**Proteome of human mesenchymal stem cells over the first two days of adipogenic induction, with and without CDK4 inhibition**

Human mesenchymal stem cells were induced toward fat cells and sampled at induction (day 0) and after one and two days, either untreated or exposed to an inhibitor of cyclin-dependent kinase 4. CDK4 drives the G1-to-S transition of the cell cycle and has also been linked to activation of the adipogenic transcription factor PPARγ. Comparing the groups shows which proteins follow differentiation time and which depend on CDK4 activity.

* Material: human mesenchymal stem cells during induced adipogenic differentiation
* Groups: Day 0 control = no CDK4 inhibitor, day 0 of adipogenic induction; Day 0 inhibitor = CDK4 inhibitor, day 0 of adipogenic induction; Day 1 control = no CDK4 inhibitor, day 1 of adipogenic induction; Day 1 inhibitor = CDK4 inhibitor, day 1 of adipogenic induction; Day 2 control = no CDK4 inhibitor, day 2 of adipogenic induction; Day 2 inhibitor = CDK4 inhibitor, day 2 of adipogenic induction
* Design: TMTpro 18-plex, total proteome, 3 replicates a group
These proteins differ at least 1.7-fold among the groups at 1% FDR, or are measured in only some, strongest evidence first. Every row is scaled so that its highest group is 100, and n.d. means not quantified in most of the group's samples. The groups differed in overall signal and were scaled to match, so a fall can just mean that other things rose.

gene,protein id,Day 0 control,Day 0 inhibitor,Day 1 control,Day 1 inhibitor,Day 2 control,Day 2 inhibitor
TPX2,Q9ULW0,100,87,18,15,13,14
SEMA7A,O75326,100,64,14,15,14,13
SERPING1,P05155,14,10,28,21,100,72
CRLF1,O75462,14,16,32,42,58,100
ALOX15B,O15296,15,11,90,65,100,73
ADH1B,P00325,8,7,20,14,100,50
CEBPD,P49716,17,18,72,84,100,96
CYP1B1,Q16678,17,29,16,44,20,100
KRT19,P08727,70,100,16,21,17,19
PLIN4,Q96Q06,11,15,30,25,100,67
PTK2B,Q14289,14,7,35,20,100,76
APOE,P02649,17,19,33,26,100,91
C3,P01024,20,27,56,59,78,100
PTX3,P26022,25,18,68,38,100,54
FABP4,P15090,15,20,34,40,100,73
TK1,P04183,87,100,29,26,22,24
MT1M,Q8N339,88,100,30,47,20,16
RRM2,P31350,100,71,23,21,18,22
TACC3,Q9Y6A5,100,72,21,20,17,17
AOX1,Q06278,29,23,69,52,100,62
MKI67,P46013,97,100,27,24,24,22
RHOB,P62745,23,24,62,44,100,57
STOM,P27105,19,28,60,51,100,77
NPTX1,Q15818,27,100,31,33,26,26
RACGAP1,Q9H0H5,100,65,20,17,17,13
PLPP3,O14495,24,29,47,60,86,100
NUPR1,O60356,17,19,65,60,100,74
HGF,P14210,95,100,31,30,28,29
NAV3,Q8IVL0,87,100,36,40,33,38
MT2A,P02795,66,100,34,38,21,18
AKR1C3,P42330,29,25,46,52,81,100
GPC6,Q9Y625,34,29,59,53,100,95
ADAMTSL4,Q6UY14,35,28,57,45,100,74
PALMD,Q9NP74,21,14,35,39,74,100
TFPI2,P48307,49,100,35,50,21,41
DLGAP5,Q15398,100,74,26,22,26,20
KIF4A,O95239,100,87,23,25,24,21
MT1A,P04731,45,100,27,27,13,14
CA12,O43570,26,34,60,71,73,100
PDCD4,Q53EL6,29,32,52,59,97,100
NDC80,O14777,78,100,30,30,27,29
TOP2A,P11388,100,60,28,27,29,30
SLC7A2,P52569,13,26,100,46,33,28
SMTN,P53814,100,89,34,31,29,30
CFB,P00751,28,27,67,77,66,100
IGFBP4,P22692,31,37,61,87,62,100
H1-10,Q92522,22,26,68,82,100,76
CYBRD1,Q53TN4,27,33,52,51,100,93
ACSF2,Q96CM8,34,32,53,49,98,100
CCDC69,A6NI79,16,20,54,38,100,73
TMTC1,Q8IUR5,28,29,57,54,95,100
HERC6,Q8IVU3,100,63,37,46,32,36
MEST,Q5EB52,34,31,48,40,100,65
TMT1A,Q9H8H3,23,22,42,37,100,79
SLC43A3,Q8NBI5,28,48,44,56,70,100
PLXND1,Q9Y4D7,31,28,64,48,100,78
COLEC12,Q5KU26,43,100,23,26,34,40
ANLN,Q9NQW6,100,82,26,24,21,21
ACSL1,P33121,36,36,83,74,100,94
KYNU,Q16719,21,29,73,58,100,64
ANTXR1,Q9H6X2,35,39,90,80,100,93
LRRC42,Q9Y546,82,100,44,48,34,42
TNS3,Q68CZ2,77,100,47,48,34,39
CDK1,P06493,100,83,31,30,32,30
NAMPT,P43490,40,42,90,100,99,99
ACADS,P16219,31,35,49,57,83,100
EZH2,Q15910,100,87,54,52,37,38
IRS2,Q9Y4H2,29,30,100,87,78,74
SRPX,P78539,31,36,61,58,100,85
COL3A1,P02461,54,39,52,41,91,100
PSAP,P07602,44,41,80,77,100,96
FOXC2,Q99958,65,100,50,55,27,33
LOX,P28300,100,76,55,51,41,35
NID1,P14543,41,41,66,61,100,88
KIF2C,Q99661,100,71,32,35,37,37
OLFML3,Q9NRN5,28,27,56,49,100,76
MT1F,P04733,45,100,33,39,20,34
MT1E,P04732,75,100,51,58,35,32
C1RL,Q9NZP8,39,49,90,83,99,100
LOXL2,Q9Y4K0,86,100,51,58,41,48
MOCS1,Q9NZB8,32,37,61,68,83,100
COX20,Q5RI15,22,13,50,69,47,100
SELENBP1,Q13228,34,36,47,43,100,81
PPL,O60437,35,38,65,59,100,97
SMURF2,Q9HAU4,81,100,35,38,28,31
IKBKE,Q14164,25,13,36,45,42,100
SLC1A3,P43003,29,34,52,62,54,100
DRAP1,Q14919,100,90,75,71,43,37
PLXNB1,O43157,39,43,65,64,100,94
BST2,Q10589,100,68,43,45,44,38
CDCP1,Q9H5V8,100,97,43,41,38,41
DSP,P15924,100,86,49,46,51,46
BRPF1,P55201,63,100,45,49,35,38
MT1X,P80297,34,43,99,100,51,57
TMEM135,Q86UB9,43,30,70,59,100,79
NSD2,O96028,90,100,43,42,32,35
MLPH,Q9BV36,90,100,41,45,30,33
FADS1,O60427,34,36,80,69,100,78
DCBLD2,Q96PD2,100,99,49,45,43,40
SDCCAG8,Q86SQ7,100,78,50,46,52,42
SYNPO,Q8N3V7,30,49,61,50,100,77
PCCA,P05165,42,39,62,68,100,96
TRIO,O75962,87,100,58,61,50,48
KIF23,Q02241,100,63,35,37,38,35
MICAL2,O94851,100,71,46,44,35,38
LRRN4CL,Q8ND94,54,34,79,74,93,100
LMO7,Q8WWI1,98,100,70,65,49,51
KPNA2,P52292,100,84,43,45,42,44
LPAR1,Q92633,35,25,55,49,100,65
NFIL3,Q16649,38,41,84,100,86,100
KDSR,Q06136,37,39,70,73,100,89
PBXIP1,Q96AQ6,47,48,77,73,100,86
HEXA,P06865,41,45,68,69,91,100
INSYN2B,A6NMK8,73,100,32,38,37,39
PRCP,P42785,47,44,62,63,88,100
MME,P08473,45,50,75,68,100,96
CRYAB,P02511,31,33,68,45,100,60
NCAPG2,Q86XI2,100,93,41,48,41,44
HMGCL,P35914,44,52,81,80,97,100
ALDH6A1,Q02252,41,28,76,64,100,58
NEFL,P07196,51,25,81,60,100,75
TSKU,Q8WUA8,37,45,98,100,62,66
TSC22D3,Q99576,29,44,63,58,99,100
GREM1,O60565,40,71,41,69,42,100
SORBS2,O94875,45,57,100,86,100,95
FAM83G,A6ND36,84,100,56,63,44,56
RAB29,O14966,36,38,63,59,100,91
UBE2S,Q16763,69,100,33,33,30,28
MCM6,Q14566,100,96,58,57,47,48
SLC22A5,O76082,26,30,68,63,77,100
CRABP2,P29373,100,74,34,34,46,40
TLL2,Q9Y6L7,100,94,90,98,53,40
RAB8A,P61006,47,25,77,49,100,37
ULK1,O75385,41,47,90,100,84,96
LARP4,Q71RC2,96,100,59,56,44,45
IRAK3,Q9Y616,45,54,84,92,90,100
FSTL1,Q12841,69,56,64,49,100,89
TGFBR3,Q03167,38,43,66,63,100,85
PTGIS,Q16647,46,44,36,43,71,100
TOE1,Q96GM8,100,82,66,61,47,45
CAPRIN1,Q14444,100,98,68,67,55,49
ANXA6,P08133,53,27,36,39,100,86
BCAR1,P56945,91,100,46,40,50,38
WASF3,Q9UPY6,42,40,65,59,100,92
WNK4,Q96J92,55,91,100,86,29,26
THNSL1,Q8IYQ7,46,44,75,76,100,92
SMC2,O95347,100,96,64,64,49,46
ABCA8,O94911,35,51,52,49,100,94
NES,P48681,100,90,64,62,54,53
GATAD2A,Q86YP4,100,93,70,63,60,51
ICAM1,P05362,59,100,52,55,44,50
GAA,P10253,48,49,77,68,100,98
MACROD1,Q9BQ69,49,39,67,66,100,89
GLUD2,P49448,35,36,53,57,100,90
TOR3A,Q9H497,39,45,65,67,74,100
DGLUCY,Q7Z3D6,52,47,79,75,100,92
APOD,P05090,41,47,100,96,92,68
METTL26,Q96S19,70,100,42,47,40,48
LAMA5,O15230,100,74,56,56,51,47
RPL29,P47914,100,27,93,95,60,24
PRKAR2B,P31323,35,43,59,65,86,100
CPM,P14384,39,53,69,59,100,86
ADAM12,O43184,59,84,32,48,60,100
TSEN54,Q7Z6J9,53,51,36,42,100,86
DDX21,Q9NR30,100,97,67,65,54,55
HMGB2,P26583,58,58,100,85,63,36
CIT,O14578,96,100,42,42,32,36
PNO1,Q9NRX1,100,99,70,68,53,56
UCK2,Q9BZX2,100,80,47,47,38,46
NHERF2,Q15599,100,29,39,25,34,24
REV3L,O60673,48,55,71,75,86,100
HIBADH,P31937,45,53,72,75,95,100
RRAS2,P62070,46,61,70,75,95,100
MFGE8,Q08431,25,24,100,37,61,51
TYMS,P04818,100,83,52,48,46,46
PRG4,Q92954,100,78,43,41,67,39
MCM2,P49736,100,71,55,57,58,37
SP110,Q9HB58,100,79,64,55,51,43
PRIM2,P49643,100,86,54,54,46,56
UACA,Q9BZF9,100,100,53,54,51,47
TCEAL2,Q9H3H9,100,86,95,82,50,42
ATP2B4,P23634,51,55,66,61,97,100
FRMD4A,Q9P2Q2,80,100,56,57,48,49
PTPRG,P23470,48,43,93,63,100,72
SDCBP,O00560,47,50,70,74,87,100
RAB4B,P61018,34,26,54,60,86,100
CEP170,Q5SW79,100,93,62,59,52,51
RAB4A,P20338,42,55,73,77,94,100
RRAGB,Q5VZM2,43,46,69,72,87,100
CXCL5,P42830,100,46,42,47,27,32
TNS2,Q63HR2,56,49,87,69,100,72
BPHL,Q86WA6,47,51,68,66,90,100
PCDHGB4,Q9UN71,54,31,75,69,87,100
PAPPA,Q13219,39,49,76,84,78,100
NIPSNAP2,O75323,44,47,66,66,84,100
LOXL4,Q96JB6,100,58,44,42,41,37
DNMT1,P26358,98,100,54,56,44,49
PRICKLE1,Q96MT3,100,63,37,38,34,32
MCM5,P33992,100,71,55,52,39,39
HTRA1,Q92743,58,37,72,71,100,76
LOXL3,P58215,95,100,56,62,46,59
DNAJB2,P25686,43,41,57,56,100,92
SIRT3,Q9NTG7,43,41,76,70,93,100
LTBP4,Q8N2S1,51,49,71,73,100,98
STMN1,P16949,100,61,80,67,65,40
NRP2,O60462,49,46,76,68,100,77
DAPK1,P53355,96,100,63,67,48,59
CDC42EP2,O14613,89,100,52,85,58,91
SLC27A1,Q6PCB7,50,55,58,64,96,100
AUH,Q13825,48,49,68,79,96,100
ARMC9,Q7Z3E5,86,100,54,64,51,62
FYN,P06241,45,38,80,81,88,100
TOMM34,Q15785,77,100,52,57,46,50
TPBG,Q13641,86,100,61,64,55,60
IGF1R,P08069,37,45,72,64,98,100
CAT,P04040,53,54,73,68,100,90
RIN2,Q8WYP3,90,100,49,52,48,55
SPDL1,Q96EA4,100,92,50,66,38,48
CTNNBIP1,Q9NSA3,80,100,50,43,41,35
DNAJB4,Q9UDY4,100,82,46,45,41,41
POSTN,Q15063,100,93,79,87,55,64
SLC44A1,Q8WWI5,37,46,72,82,86,100
CHAF1A,Q13111,97,100,55,60,46,47
PLD3,Q8IV08,41,59,100,93,86,87
GGT5,P36269,40,40,69,66,100,71
TSPAN6,O43657,40,48,73,72,93,100
CCND1,P24385,100,77,49,50,45,46
HOMER3,Q9NSC5,90,100,49,51,46,49
CDC123,O75794,100,88,57,64,47,54
ARHGAP18,Q8N392,100,84,67,58,60,48
LTBR,P36941,47,51,67,73,81,100
ECH1,Q13011,51,52,93,92,100,80
EPHA4,P54764,29,30,33,40,100,67
PGPEP1,Q9NXJ5,32,41,52,73,90,100
SEMA3A,Q14563,100,100,52,51,49,48
TAB1,Q15750,43,49,74,71,88,100
BAZ1A,Q9NRL2,100,87,55,59,50,59
PCYOX1,Q9UHG3,58,57,74,70,100,94
SCUBE3,Q8IX30,100,87,51,54,52,50
GATD3B,A0A0B4J2D5,57,52,78,73,100,80
UBAP2,Q5T6F2,100,97,67,70,58,55
UBR7,Q8N806,76,100,50,56,47,58
HSPA4L,O95757,53,59,86,82,100,93
RIGI,O95786,100,94,66,70,54,57
LYST,Q99698,51,54,67,81,83,100
RAPH1,Q70E73,84,100,59,65,48,57
PRC1,O43663,100,77,47,53,52,55
COL18A1,P39060,46,69,68,70,80,100
TMEM263,Q8WUH6,67,100,45,47,45,61
NR3C1,P04150,100,90,62,58,56,57
MOB3A,Q96BX8,100,70,39,40,43,41
ARHGAP29,Q52LW3,93,100,61,55,60,55
TTC27,Q6P3X3,100,76,59,56,55,49
ADAM15,Q13444,50,60,78,81,91,100
CD99L2,Q8TCZ2,51,76,67,68,85,100
CPAP,Q9HC77,100,78,63,49,47,49
OGFOD1,Q8N543,100,57,51,44,48,43
TMEM43,Q9BTV4,32,34,38,52,100,95
MMAA,Q8IVH4,51,49,78,73,100,84
PDPR,Q8NCN5,45,54,57,75,82,100
DBT,P11182,52,50,80,76,100,86
DEPDC5,O75140,42,38,55,67,73,100
MCM7,P33993,100,90,61,68,52,52
FAR1,Q8WVX9,52,55,87,81,100,93
CPT2,P23786,56,49,73,70,100,84
CDK17,Q00537,62,100,40,52,40,59
POLG,P54098,48,59,61,76,81,100
CCN2,P29279,97,100,66,53,61,47
PFDN4,Q9NQP4,100,69,79,61,65,45
AMPH,P49418,48,67,72,82,84,100
COL1A1,P02452,100,59,47,43,61,48
GPATCH4,Q5T3I0,100,54,70,62,48,40
TLN2,Q9Y4G6,56,62,83,78,98,100
NNMT,P40261,70,57,72,71,100,98
SIPA1L3,O60292,98,100,62,64,48,51
MAPK13,O15264,100,97,58,65,48,52
ATP5PF,P18859,55,66,76,85,93,100
KRAS,P01116,47,64,55,71,72,100
MDK,P21741,46,55,79,98,85,100
RECK,O95980,66,66,63,55,100,96
DIPK2A,Q8NDZ4,42,47,52,65,74,100
MAN1A1,P33908,100,65,62,52,54,48
CYGB,Q8WWM9,55,96,48,69,61,100
HK2,P52789,82,100,60,70,45,54
LDHD,Q86WU2,54,43,96,86,91,100
CPS1,P31327,50,49,64,70,100,77
F3,P13726,75,100,45,67,63,67
RBMX2,Q9Y388,100,71,82,73,53,46
FAM50A,Q14320,90,100,70,61,49,62
ACADVL,P49748,52,57,64,70,86,100
ADAMTS1,Q9UHI8,41,45,92,89,81,100
TCAF1,Q9Y4C2,65,100,55,61,51,58
DNAJB5,O75953,86,100,62,67,51,58
PLIN2,Q99541,67,56,92,81,100,95
OSBPL1A,Q9BXW6,56,63,74,73,95,100
CDC27,P30260,84,100,64,70,57,65
ALDH4A1,P30038,54,39,62,68,76,100
NCAPD2,Q15021,100,95,63,59,59,49
NARS2,Q96I59,43,59,62,77,83,100
ATP1B3,P54709,45,43,54,63,77,100
STARD5,Q9NSY2,36,46,46,67,66,100
CCNDBP1,O95273,73,100,63,66,49,62
PREX1,Q8TCU6,81,100,56,68,52,69
SMC4,Q9NTJ3,100,70,65,61,56,48
SYNPO2,Q9UMS6,48,45,61,44,100,67
EPB41L3,Q9Y2J2,55,52,79,74,100,87
ALDH1L2,Q3SY69,55,57,83,85,100,94
SDE2,Q6IQ49,76,100,66,72,54,56
TLR3,O15455,52,53,72,70,86,100
CSPG4,Q6UVK1,100,77,58,59,58,53
UNC119,Q13432,56,74,74,88,74,100
TMEM214,Q6NUQ4,100,74,54,55,58,49
FBXL4,Q9UKA2,71,38,65,52,100,77
PNKP,Q96T60,100,87,87,100,58,44
MARCKS,P29966,74,100,52,53,56,69
LRRC8C,Q8TDW0,100,96,48,49,49,54
RPS11,P62280,100,70,79,70,55,42
ABCC3,O15438,46,69,65,72,76,100
ADAMTS15,Q8TE58,43,41,58,84,83,100
SLC12A7,Q9Y666,51,75,55,85,71,100
SMPD1,P17405,54,61,95,90,97,100
CPNE7,Q9UBL6,56,58,55,64,100,90
TST,Q16762,52,38,65,71,89,100
STAU1,O95793,100,82,82,77,72,58
FER1L6,Q2WGJ9,71,100,46,54,49,56
PRMT7,Q9NVM4,98,100,59,65,60,54
MCEE,Q96PE7,51,59,65,78,96,100
NDUFA9,Q16795,50,48,68,68,100,80
PID1,Q7Z2X4,44,68,95,100,76,92
KIF11,P52732,85,100,48,54,45,51
GFPT2,O94808,100,80,58,61,54,55
MCC,P23508,51,57,70,75,70,100
SUCLG2,Q96I99,53,50,82,70,100,77
CD248,Q9HCU0,71,41,60,60,93,100
CNTNAP1,P78357,55,64,64,64,100,100
APLP2,Q06481,56,56,84,79,89,100
OLFML2B,Q68BL8,81,100,46,51,43,66
FAT4,Q6V0I7,43,62,70,56,100,93
DNAJC7,Q99615,100,87,70,64,62,58
ZNHIT3,Q15649,100,70,77,69,48,50
CCDC18,Q5T9S5,93,100,59,60,46,52
PPP1CA,P62136,100,81,71,64,56,43
HIBCH,Q6NVY1,53,51,59,68,80,100
NIBAN2,Q96TA1,100,52,41,41,44,39
PRPF18,Q99633,97,100,73,80,50,60
KIF7,Q2M1P5,55,54,63,57,100,71
ASAH1,Q13510,43,47,62,73,67,100
EMSY,Q7Z589,46,63,64,75,100,96
AFAP1,Q8N556,100,66,65,59,53,49
DALRD3,Q5D0E6,48,63,79,97,97,100
CCDC137,Q6PK04,100,83,87,85,69,50
NAV1,Q8NEY1,73,100,60,69,56,64
SCP2,P22307,72,45,74,68,100,60
WFS1,O76024,54,62,65,70,100,84
NDUFB6,O95139,41,52,60,71,74,100
EIF3J,O75822,100,63,80,52,76,41
RMDN2,Q96LZ7,49,63,59,74,81,100
AASS,Q9UDR5,66,52,75,75,100,94
SLC7A1,P30825,100,85,90,74,58,50
ATP5PD,O75947,48,59,74,69,100,95
SUPV3L1,Q8IYB8,56,56,80,84,100,91
MRPL45,Q9BRJ2,51,65,68,74,84,100
LAMTOR5,O43504,52,68,90,84,95,100
MX1,P20591,100,82,69,73,58,54
IFI44,Q8TCB0,100,69,67,63,63,54
MORC3,Q14149,83,100,67,69,54,62
ITGBL1,O95965,100,88,77,68,60,53
GUF1,Q8N442,52,62,67,72,81,100
MAN2B1,O00754,56,49,68,70,97,100
MRPL40,Q9NQ50,57,52,84,100,83,82
COL13A1,Q5TAT6,100,75,48,45,43,45
NAA10,P41227,100,76,79,64,69,52
CD9,P21926,85,100,50,65,55,69
YWHAH,Q04917,100,66,71,60,68,50
NPTN,Q9Y639,52,61,52,57,82,100
IGDCC4,Q8TDY8,76,58,58,54,100,86
EFHD2,Q96C19,100,100,70,64,65,52
PALS1,Q8N3R9,88,100,70,72,58,67
ASAP3,Q8TDY4,52,58,75,76,98,100
GPRASP2,Q96D09,65,100,47,57,59,85
LIN7A,O14910,50,56,66,75,83,100
TPM1,P09493,100,69,64,50,64,44
ABCA1,O95477,57,58,77,80,87,100
HADHA,P40939,63,49,80,79,100,95
POGLUT1,Q8NBL1,52,54,81,80,89,100
HGSNAT,Q68CP4,52,81,78,88,100,99
GNS,P15586,46,45,76,73,100,79
PSME3,P61289,100,65,66,58,53,46
CRISPLD2,Q9H0B8,52,56,93,96,81,100
EXOSC5,Q9NQT4,84,73,100,93,59,46
SLC1A5,Q15758,100,92,88,71,69,57
SLC4A1AP,Q9BWU0,98,100,83,83,59,57
ZFHX4,Q86UP3,84,100,59,58,49,62
GSDMD,P57764,100,79,91,63,74,49
BCS1L,Q9Y276,52,67,72,73,95,100
PPM1G,O15355,88,100,72,72,54,61
HPCAL1,P37235,64,100,58,54,54,46
FBLN2,P98095,53,66,76,72,100,100
BDH1,Q02338,55,55,62,69,89,100
SRC,P12931,55,68,63,70,82,100
UBXN4,Q92575,82,48,76,67,100,57
CEBPB,P17676,52,60,100,91,89,89
RPL7L1,Q6DKI1,90,90,100,84,57,48
ANKRD26,Q9UPS8,76,100,66,70,47,76
ARHGAP22,Q7Z5H3,100,66,61,62,47,47
CCND3,P30281,88,100,54,62,52,60
FGFR1,P11362,56,56,79,81,82,100
GPR107,Q5VW38,56,69,67,76,85,100
GNPTG,Q9UJJ9,46,51,100,91,55,52
SUN2,Q9UH99,49,65,62,66,100,91
GBP3,Q9H0R5,84,100,53,66,52,71
NDEL1,Q9GZM8,84,100,51,58,55,55
TSPAN14,Q8NG11,71,54,81,85,92,100
MRPL11,Q9Y3B7,61,57,84,89,100,96
NDUFB11,Q9NX14,68,54,87,80,100,85
SRPK1,Q96SB4,100,81,78,68,58,57
MTFR1L,Q9H019,50,61,76,75,90,100
SKI,P12755,69,56,80,77,93,100
SLC23A2,Q9UGH3,57,100,50,60,50,75
ZFP36L1,Q07352,55,56,69,79,85,100
YWHAQ,P27348,100,64,62,56,64,52
ACAA1,P09110,57,63,83,81,93,100
FGD4,Q96M96,57,83,83,97,83,100
COL1A2,P08123,100,85,65,48,85,74
PRAG1,Q86YV5,100,83,75,74,60,52
TBC1D16,Q8TBP0,50,59,75,71,94,100
FAIM,Q9NVQ4,100,81,68,65,64,56
UTP11,Q9Y3A2,80,100,77,72,57,65
SERPINF1,P36955,57,53,79,75,100,93
NDUFB4,O95168,51,55,80,80,97,100
RAB43,Q86YS6,100,92,53,58,63,61
VANGL1,Q8TAA9,53,67,63,70,78,100
ADGRL4,Q9HBW9,80,100,75,78,56,58
NNT,Q13423,71,52,84,78,100,78
RAB9A,P51151,51,63,73,74,95,100
HSDL2,Q6YN16,57,67,83,80,100,99
TOP1,P11387,100,73,72,69,63,56
TFAM,Q00059,57,61,80,86,99,100
ATXN10,Q9UBB4,100,80,68,69,60,57
ELP1,O95163,100,75,78,75,73,57
GPATCH2,Q9NW75,100,100,93,84,53,57
ROR1,Q01973,57,58,58,60,95,100
ISCU,Q9H1K1,71,51,99,92,100,76
FLYWCH2,Q96CP2,99,70,100,71,67,55
PLEKHA2,Q9HB19,75,56,84,72,100,59
DOCK11,Q5JSL3,53,70,76,77,97,100
SH3RF1,Q7Z6J0,68,100,53,64,52,70
ULBP3,Q9BZM4,89,100,50,72,62,82
KRI1,Q8N9T8,100,73,96,76,87,55
ALDH3A2,P51648,59,57,72,81,89,100
NCKIPSD,Q9NZQ3,77,79,100,87,60,55
THBS1,P07996,80,100,69,72,53,71
CSTF2T,Q9H0L4,55,68,68,88,85,100
DECR1,Q16698,72,53,85,84,100,89
C12orf57,Q99622,89,100,71,61,51,64
TMED1,Q13445,52,62,55,58,74,100
MANBA,O00462,53,64,67,74,88,100
LRIG1,Q96JA1,86,100,56,60,61,77
CAMK2D,Q13557,56,52,84,80,100,77
NRBF2,Q96F24,100,64,76,63,63,53
GPHN,Q9NQX3,60,62,53,56,80,100
RRBP1,Q9P2E9,100,83,80,63,73,55
DDX5,P17844,100,73,63,64,56,53
RAD54L2,Q9Y4B4,54,52,68,68,100,75
PAFAH2,Q99487,74,78,100,94,75,56
EDF1,O60869,100,85,73,65,52,53
SFN,P31947,100,76,68,64,64,53
RBPJ,Q06330,100,75,73,77,66,57
HTRA3,P83110,100,60,69,55,100,69
C1S,P09871,54,75,77,80,89,100
ATP6V0A2,Q9Y487,55,54,67,64,100,88
ALKBH8,Q96BT7,100,100,72,77,56,69
PFKM,P08237,64,56,69,69,100,93
MAGED2,Q9UNF1,78,100,53,55,58,56
MAN2A2,P49641,54,65,59,60,80,100
TSC22D4,Q9Y3Q8,54,78,63,71,85,100
LIMA1,Q9UHB6,89,79,72,54,100,61
C9orf78,Q9NZ63,100,81,73,72,59,57
DNAJA1,P31689,63,100,58,60,56,59
ALDH1B1,P30837,57,71,71,75,92,100
PPP1R12C,Q9BZL4,100,86,98,79,82,58

Cell-cycle and DNA-replication proteins such as TPX2, MKI67, RRM2, TK1 and TACC3 are highest at day 0 and fall sharply afterwards. Early adipogenic and lipid-handling proteins (CEBPD, FABP4, PLIN4, APOE, ADH1B) rise by day 2. At day 2 several of these are lower with the inhibitor than without it (FABP4 73, PLIN4 67, ADH1B 50 against 100).